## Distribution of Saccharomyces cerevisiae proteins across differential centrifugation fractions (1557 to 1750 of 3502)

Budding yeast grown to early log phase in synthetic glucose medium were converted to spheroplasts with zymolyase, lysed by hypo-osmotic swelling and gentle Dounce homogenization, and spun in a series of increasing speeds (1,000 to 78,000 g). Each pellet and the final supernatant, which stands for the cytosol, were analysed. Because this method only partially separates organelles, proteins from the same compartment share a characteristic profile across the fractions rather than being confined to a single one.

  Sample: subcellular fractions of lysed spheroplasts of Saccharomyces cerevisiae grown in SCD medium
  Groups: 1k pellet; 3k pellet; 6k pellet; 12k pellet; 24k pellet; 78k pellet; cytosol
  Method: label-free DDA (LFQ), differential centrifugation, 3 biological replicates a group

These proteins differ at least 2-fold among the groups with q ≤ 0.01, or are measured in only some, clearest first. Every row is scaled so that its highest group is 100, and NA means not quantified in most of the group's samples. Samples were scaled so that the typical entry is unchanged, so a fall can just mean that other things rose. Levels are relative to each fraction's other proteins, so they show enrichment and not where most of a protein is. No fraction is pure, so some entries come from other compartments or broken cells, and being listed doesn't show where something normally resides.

Gene,Accession,Name,1k pellet,3k pellet,6k pellet,12k pellet,24k pellet,78k pellet,cytosol
CUE4,Q04201,CUE domain-containing protein CUE4,98,74,100,43,15,NA,NA
CWH41,P53008,Mannosyl-oligosaccharide glucosidase,70,69,100,26,7,5,4
CEF1,Q03654,Pre-mRNA-splicing factor CEF1,14,8,26,64,87,100,7
ABZ1,P37254,Aminodeoxychorismate synthase,2,2,4,5,5,5,100
IRA1,P18963,Inhibitory regulator protein IRA1,14,18,57,90,100,74,NA
YBR242W,P38331,5'-deoxynucleotidase YBR242W,24,21,25,21,23,14,100
GNA1,P43577,Glucosamine 6-phosphate N-acetyltransferase,15,14,14,18,11,NA,100
SCT1,P32784,Glycerol-3-phosphate O-acyltransferase 1,69,86,100,46,11,NA,NA
PGK1,P00560,Phosphoglycerate kinase,27,34,41,43,38,47,100
TIF5,P38431,Eukaryotic translation initiation factor 5,43,37,27,35,48,100,87
EMC3,P36039,ER membrane protein complex subunit 3,78,91,100,49,14,NA,NA
YRA2,P36036,RNA annealing protein YRA2,31,27,24,27,43,100,48
REX4,Q08237,RNA exonuclease 4,42,32,38,44,60,100,16
SAP190,P36123,SIT4-associating protein SAP190,26,20,14,17,7,4,100
HIS5,P07172,Histidinol-phosphate aminotransferase,23,29,21,25,24,20,100
ADE12,P80210,Adenylosuccinate synthetase,27,32,29,35,45,66,100
OSH2,Q12451,Oxysterol-binding protein homolog 2,100,94,92,54,34,54,14
BDH1,P39714,"(R,R)-butanediol dehydrogenase",26,30,20,23,24,17,100
BNA5,Q05979,Kynureninase,6,3,6,5,4,NA,100
NMD3,P38861,60S ribosomal export protein NMD3,31,28,27,24,36,100,45
FCF1,Q05498,rRNA-processing protein FCF1,37,29,34,57,88,100,21
MRN1,Q08925,RNA-binding protein MRN1,83,82,100,87,87,50,16
RPN5,Q12250,26S proteasome regulatory subunit RPN5,54,45,39,25,23,21,100
SNA4,Q07549,Protein SNA4,48,64,100,45,14,NA,NA
RDL2,Q08742,"Thiosulfate sulfurtransferase RDL2, mitochondrial",81,100,21,NA,NA,NA,NA
SUR2,P38992,Sphingolipid C4-hydroxylase SUR2,81,94,100,43,14,NA,NA
OST2,P46964,Dolichyl-diphosphooligosaccharide--protein glycosyltransferase subunit OST2,75,86,100,56,15,NA,NA
CPR6,P53691,Peptidyl-prolyl cis-trans isomerase CPR6,34,33,27,29,34,47,100
IMP4,P53941,U3 small nucleolar ribonucleoprotein protein IMP4,52,35,42,58,88,100,25
RQC1,Q05468,Ribosome quality control complex subunit 1,21,17,12,14,19,100,35
HRP1,Q99383,Nuclear polyadenylated RNA-binding protein 4,41,29,23,30,45,100,41
FCF2,Q12035,rRNA-processing protein FCF2,41,26,31,46,71,100,25
DCP1,Q12517,mRNA-decapping enzyme subunit 1,100,97,74,54,38,NA,19
MEC1,P38111,Serine/threonine-protein kinase MEC1,25,15,43,66,100,68,6
HPM1,P40481,Histidine protein methyltransferase 1,18,19,17,23,23,16,100
HUB1,Q6Q546,Ubiquitin-like modifier HUB1,26,32,19,19,15,NA,100
RSC1,P53236,Chromatin structure-remodeling complex subunit RSC1,99,100,83,66,93,53,8
RFC4,P40339,Replication factor C subunit 4,32,27,30,34,50,100,27
TFA2,P36145,Transcription initiation factor IIE subunit beta,27,18,17,23,39,100,25
ADE4,P04046,Amidophosphoribosyltransferase,29,28,23,22,22,16,100
IAH1,P41734,Isoamyl acetate-hydrolyzing esterase,13,19,14,18,12,NA,100
RUP1,Q12242,UBA domain-containing protein RUP1,23,15,17,16,16,9,100
RPT2,P40327,26S proteasome regulatory subunit 4 homolog,60,48,36,26,25,24,100
VPS68,Q12016,Vacuolar protein sorting-associated protein 68,23,16,46,68,100,43,NA
ESF2,P53743,Pre-rRNA-processing protein ESF2,31,30,51,69,91,100,24
RPN3,P40016,26S proteasome regulatory subunit RPN3,60,48,38,28,24,23,100
RER1,P25560,Protein RER1,69,67,65,83,100,79,13
YOS9,Q99220,Protein OS-9 homolog,78,87,100,53,7,NA,NA
TSR2,Q06672,Pre-rRNA-processing protein TSR2,24,23,11,21,30,26,100
HHO1,P53551,Histone H1,93,76,79,75,95,100,23
PUF4,P25339,Pumilio homology domain family member 4,88,100,79,69,58,32,19
SLN1,P39928,Osmosensing histidine protein kinase SLN1,100,98,98,72,10,NA,NA
RRP43,P25359,Exosome complex component RRP43,32,26,22,29,49,100,44
RRP14,P36080,Ribosomal RNA-processing protein 14,38,21,27,32,51,100,28
NMA111,P53920,Pro-apoptotic serine protease NMA111,19,15,11,12,15,6,100
MRE11,P32829,Double-strand break repair protein MRE11,18,16,36,64,100,40,10
GLO2,Q05584,"Hydroxyacylglutathione hydrolase, cytoplasmic isozyme",11,17,13,15,14,NA,100
TRE1,Q08919,Uncharacterized protein TRE1,17,16,31,79,100,24,NA
TRA1,P38811,SAGA complex/NuA4 acetyltransferase complex subunit TRA1,65,50,54,69,99,100,14
RTG1,P32607,Retrograde regulation protein 1,43,61,71,73,82,100,13
DIE2,P50076,"Dol-P-Glc:Glc(2)Man(9)GlcNAc(2)-PP-Dol alpha-1,2-glucosyltransferase",61,72,100,51,9,NA,NA
CBK1,P53894,Serine/threonine-protein kinase CBK1,62,65,84,100,85,93,21
RMD8,P43620,Sporulation protein RMD8,45,62,100,43,17,NA,NA
MYO1,P08964,Myosin-1,100,67,26,14,9,21,38
BUG1,Q12191,Binder of USO1 and GRH1 protein 1,20,19,16,53,100,93,52
DOG2/DOG1,P38773,2-deoxyglucose-6-phosphate phosphatase 2,10,12,5,NA,5,NA,100
SRV2,P17555,Adenylyl cyclase-associated protein,58,45,25,27,26,25,100
LDB19,Q12502,Protein LDB19,20,18,40,39,46,100,8
BRN1,P38170,Condensin complex subunit 2,79,74,100,72,66,13,NA
MDE1,P47095,Methylthioribulose-1-phosphate dehydratase,14,18,16,12,15,NA,100
YNL035C,P53962,Uncharacterized WD repeat-containing protein YNL035C,12,15,13,18,33,100,42
TAF6,P53040,SAGA complex/transcription factor TFIID complex subunit TAF6,90,77,82,87,100,93,21
SEC14,P24280,SEC14 cytosolic factor,33,33,46,46,40,25,100
URH1,Q04179,Uridine nucleosidase,20,25,20,18,17,NA,100
RFC3,P38629,Replication factor C subunit 3,33,24,28,31,47,100,25
YOR1,P53049,Oligomycin resistance ATP-dependent permease YOR1,88,96,100,65,11,NA,NA
NOC2,P39744,Nucleolar complex protein 2,42,37,50,53,73,100,24
YCR061W,P25639,Uncharacterized membrane protein YCR061W,14,14,23,66,100,27,NA
YGR117C,P53270,Uncharacterized protein YGR117C,24,20,13,21,19,8,100
RPA49,Q01080,DNA-directed RNA polymerase I subunit RPA49,28,25,49,65,86,100,26
GRH1,Q04410,GRASP65 homolog protein 1,34,32,23,49,93,100,50
TMA22,P47089,Translation machinery-associated protein 22,35,32,25,30,38,89,100
OST3,P48439,Dolichyl-diphosphooligosaccharide--protein glycosyltransferase subunit 3,86,93,100,44,12,NA,NA
PAH1,P32567,Phosphatidic acid phosphohydrolase 1,10,NA,5,8,9,NA,100
CAF40,P53829,Protein CAF40,20,39,73,63,100,61,15
PRE7,P23724,Proteasome subunit beta type-6,61,51,40,27,27,24,100
NMD5,P46970,Nonsense-mediated mRNA decay protein 5,12,14,13,12,12,NA,100
EFG1,Q3E705,rRNA-processing protein EFG1,39,32,42,59,80,100,24
NCR1,Q12200,NPC intracellular sterol transporter 1-related protein 1,45,56,98,62,39,5,100
RPT6,Q01939,26S proteasome regulatory subunit 8 homolog,66,51,40,26,28,30,100
DFG10,P40526,Polyprenal reductase,56,46,100,38,13,NA,NA
SEN2,P16658,tRNA-splicing endonuclease subunit SEN2,37,42,18,19,17,NA,100
RPL37B,P51402,Large ribosomal subunit protein eL37B,16,14,17,19,35,100,29
PSK2,Q08217,Serine/threonine-protein kinase PSK2,18,15,16,13,18,NA,100
BMT6,Q12291,25S rRNA (uridine(2843)-N(3))-methyltransferase,19,21,13,26,37,100,59
MUD2,P36084,Splicing factor MUD2,100,78,90,85,81,76,13
NBP35,P52920,Cytosolic Fe-S cluster assembly factor NBP35,15,16,14,15,9,NA,100
NFS1,P25374,"Cysteine desulfurase, mitochondrial",67,100,21,NA,NA,NA,NA
GRC3,Q07845,Polynucleotide 5'-hydroxyl-kinase GRC3,7,NA,10,21,52,100,9
MAK5,P38112,ATP-dependent RNA helicase MAK5,44,37,46,52,65,100,25
MAK21,Q12176,Ribosome biogenesis protein MAK21,50,43,57,68,90,100,27
ALK1,P43633,Serine/threonine-protein kinase Haspin homolog ALK1,27,21,75,87,97,100,14
YLR126C,Q12288,Putative glutamine amidotransferase YLR126C,10,15,13,11,8,NA,100
RFC2,P40348,Replication factor C subunit 2,38,31,31,36,52,100,26
GUP1,P53154,Membrane-bound O-acyltransferase GUP1,55,53,100,34,9,NA,NA
QRI1,P43123,UDP-N-acetylglucosamine pyrophosphorylase,18,26,32,37,47,68,100
SEC11,P15367,Signal peptidase complex catalytic subunit SEC11,81,86,100,47,14,27,NA
GLO3,P38682,ADP-ribosylation factor GTPase-activating protein GLO3,30,26,26,33,51,100,59
PST1,Q12355,Cell wall mannoprotein PST1,73,61,68,100,86,9,54
NOC3,Q07896,Nucleolar complex-associated protein 3,34,30,36,32,42,100,26
SAD1,P43589,Pre-mRNA-splicing factor SAD1,12,13,13,19,25,100,37
FRE1,P32791,Ferric/cupric reductase transmembrane component 1,85,86,100,82,28,10,NA
YCR090C,P25654,UPF0587 protein YCR090C,40,31,19,25,41,100,74
CKI1,P20485,Choline kinase,23,26,18,22,20,10,100
CHS3,P29465,Chitin synthase 3,64,64,78,100,82,11,NA
TMA16,Q08687,Translation machinery-associated protein 16,38,29,27,22,35,100,40
GPX2,P38143,Glutathione peroxidase-like peroxiredoxin 2,50,59,79,100,55,6,8
AIR2,Q12476,Protein AIR2,15,21,28,11,29,100,17
PRE1,P22141,Proteasome subunit beta type-4,58,50,38,31,24,25,100
GET1,P53192,Golgi to ER traffic protein 1,68,86,100,47,16,NA,NA
REH1,Q06709,Cytoplasmic 60S subunit biogenesis factor REH1,30,16,19,24,41,100,46
RRP4,P38792,Exosome complex component RRP4,34,24,20,27,45,100,43
RSM28,Q03430,Small ribosomal subunit protein mS46,72,100,31,9,8,12,NA
RPT1,P33299,26S proteasome regulatory subunit 7 homolog,57,50,38,29,28,26,100
TRM112,P53738,Multifunctional methyltransferase subunit TRM112,25,26,21,25,28,44,100
CAF120,P53836,CCR4-NOT transcriptional complex subunit CAF120,9,8,51,100,62,23,NA
LDB7,P38210,Chromatin structure-remodeling complex protein RSC14,93,100,76,67,63,46,10
TRF5,P48561,Poly(A) RNA polymerase protein 1,NA,47,13,18,25,100,24
UBC13,P52490,Ubiquitin-conjugating enzyme E2 13,24,26,23,25,23,19,100
TDH1,P00360,Glyceraldehyde-3-phosphate dehydrogenase 1,18,21,18,22,23,16,100
SLT2,Q00772,Mitogen-activated protein kinase SLT2/MPK1,20,22,30,33,22,12,100
YAR1,P46683,Ankyrin repeat-containing protein YAR1,25,30,25,30,35,27,100
SSE1,P32589,Heat shock protein homolog SSE1,43,37,29,29,31,28,100
TEF4,P36008,Elongation factor 1-gamma 2,35,38,28,29,29,27,100
RPN12,P32496,26S proteasome regulatory subunit RPN12,57,47,36,24,24,24,100
SUS1,Q6WNK7,SAGA complex subunit SUS1,43,49,100,39,27,8,16
URA6,P15700,Uridylate kinase,23,22,20,23,24,23,100
YCR016W,P25617,Uncharacterized protein YCR016W,37,32,49,68,96,100,29
NVJ2,Q06833,Nucleus-vacuole junction protein 2,94,100,81,53,8,NA,NA
YRB30,P53107,Ran-specific GTPase-activating protein 30,9,5,12,12,10,NA,100
YPK3,P38070,Serine/threonine-protein kinase YPK3,20,19,17,26,43,100,29
GCN20,P43535,Protein GCN20,35,27,31,48,74,100,61
ORM2,Q06144,Protein ORM2,76,87,100,46,14,NA,NA
RPF1,P38805,Ribosome production factor 1,32,27,30,31,45,100,25
RIB5,P38145,Riboflavin synthase,14,26,18,21,13,NA,100
YGL114W,P53134,Putative oligopeptide transporter YGL114W,24,32,100,39,8,NA,NA
SCL1,P21243,Proteasome subunit alpha type-1,54,44,34,26,25,29,100
YHR097C,P38809,Uncharacterized protein YHR097C,96,100,99,74,11,NA,NA
CMS1,Q07897,Protein CMS1,49,51,54,64,83,100,25
BBP1,Q12365,Spindle pole component BBP1,5,16,100,5,NA,NA,15
DCC1,P25559,Sister chromatid cohesion protein DCC1,8,8,11,16,20,100,16
DRE2,P36152,Fe-S cluster assembly protein DRE2,25,31,28,31,35,52,100
CHS5,Q12114,Chitin biosynthesis protein CHS5,35,29,26,37,50,100,41
YNR066C,P53752,Uncharacterized membrane glycoprotein YNR066C,21,15,38,92,100,28,NA
OSW7,P43611,Outer spore wall protein 7,40,58,100,23,NA,NA,NA
PPA2,P28239,"Inorganic pyrophosphatase, mitochondrial",74,100,41,8,NA,NA,NA
CTF4,Q01454,DNA polymerase alpha-binding protein,33,19,14,12,6,NA,100
RPT3,P33298,26S proteasome regulatory subunit 6B homolog,77,50,42,29,24,20,100
GEP3,Q08622,"Genetic interactor of prohibitins 3, mitochondrial",71,100,14,8,NA,NA,NA
RBG1,P39729,Ribosome-interacting GTPase 1,40,33,27,41,63,100,27
TAN1,P53072,tRNA acetyltransferase TAN1,25,26,19,24,25,24,100
PEP12,P32854,Syntaxin PEP12,18,16,73,100,86,10,NA
SKI6,P46948,Exosome complex component SKI6,34,22,25,29,48,100,46
AIM14,P53109,Probable metalloreductase AIM14,23,22,34,85,100,36,NA
ECO1,P43605,N-acetyltransferase ECO1,24,23,19,22,46,100,41
RPA190,P10964,DNA-directed RNA polymerase I subunit RPA190,32,28,58,80,97,100,30
SKG3,Q06315,Protein SKG3,18,11,62,88,69,100,22
YLR287C,Q05881,Uncharacterized protein YLR287C,19,21,19,24,26,31,100
TPS2,P31688,Trehalose-phosphatase,32,24,24,33,47,100,86
NBR9,Q08954,Endonuclease NBR9,90,100,90,58,13,NA,NA
MRS6,P32864,Rab proteins geranylgeranyltransferase component A,24,30,26,23,17,NA,100
SDA1,P53313,Protein SDA1,34,23,21,24,41,100,38
RXT2,P38255,Transcriptional regulatory protein RXT2,77,49,73,80,100,99,18
PRP46,Q12417,Pre-mRNA-splicing factor PRP46,17,14,24,53,74,100,NA
OST6,Q03723,Dolichyl-diphosphooligosaccharide--protein glycosyltransferase subunit OST6,75,84,100,48,16,NA,NA
ISN1,Q99312,IMP-specific 5'-nucleotidase 1,4,3,2,4,4,NA,100
BUD23,P25627,18S rRNA (guanine(1575)-N(7))-methyltransferase,13,10,8,12,31,100,44
CFT2,Q12102,Cleavage factor two protein 2,39,53,86,75,72,100,7
RRP45,Q05636,Exosome complex component RRP45,36,26,25,32,49,100,49
BEM2,P39960,GTPase-activating protein BEM2/IPL2,37,43,73,85,84,100,25
RSA4,P25382,Ribosome assembly protein 4,41,35,31,27,41,100,36
MNE1,P24720,Protein MNE1,71,100,9,NA,NA,NA,NA
RSM18,P40033,Small ribosomal subunit protein bS18m,57,100,18,NA,NA,NA,NA
OLA1,P38219,Obg-like ATPase 1,38,35,29,33,43,70,100
COS9,P36034,Protein COS9,60,80,100,44,9,NA,NA
HTS1,P07263,"Histidine--tRNA ligase, mitochondrial",37,39,26,24,25,24,100
EBP2,P36049,rRNA-processing protein EBP2,35,28,38,45,66,100,28
KAR1,P11927,Cell division control protein KAR1,15,30,100,9,NA,NA,NA
EAR1,Q03212,Protein EAR1,20,21,41,100,98,12,NA
ORM1,P53224,Protein ORM1,76,100,86,45,15,NA,NA
RAD27,P26793,Flap endonuclease 1,36,33,23,23,38,100,36
MID2,P36027,Cell wall integrity sensor MID2,100,92,73,63,14,NA,NA
XPT1,P47165,Xanthine phosphoribosyltransferase 1,13,18,15,11,9,NA,100
EMC10,Q12025,Endoplasmic reticulum membrane protein complex subunit 10,68,76,100,48,15,NA,NA